Anionic metabolites in mouse gastrocnemius muscle after 48 h fasting or Lewis lung carcinoma growth

Male C57BL/6J mice about 4 months old were either fed, deprived of food for 48 hours, or implanted subcutaneously with Lewis lung carcinoma cells for 4 weeks to induce cancer cachexia. Their gastrocnemius muscles were then extracted for polar metabolites. The extracts were analysed by capillary electrophoresis–mass spectrometry in negative ion mode, which detects organic acids, sugar phosphates and nucleotides.

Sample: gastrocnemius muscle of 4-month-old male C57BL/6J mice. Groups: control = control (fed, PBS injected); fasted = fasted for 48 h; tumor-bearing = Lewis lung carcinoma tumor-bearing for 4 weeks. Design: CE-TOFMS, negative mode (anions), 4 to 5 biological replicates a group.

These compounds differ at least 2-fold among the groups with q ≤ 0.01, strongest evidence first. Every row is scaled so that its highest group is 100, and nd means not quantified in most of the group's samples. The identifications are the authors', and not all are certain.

3-Hydroxybutyric acid: control = 19, fasted = 100, tumor-bearing = 20; 2-Hydroxyisovaleric acid: control = 25, fasted = 100, tumor-bearing = 25; CDP-choline: control = 21, fasted = 100, tumor-bearing = 20; Pantothenic acid: control = 100, fasted = 26, tumor-bearing = 83; N-Acetylaspartylglutamic acid: control = 31, fasted = 100, tumor-bearing = 89.

The ketone body 3-hydroxybutyric acid is highest in muscle from fasted mice, consistent with fat-derived fuel during starvation. The same is true of 2-hydroxyisovaleric acid, a product of branched-chain amino acid breakdown. Pantothenic acid, a vitamin supplied by the diet, is lowest in fasted muscle.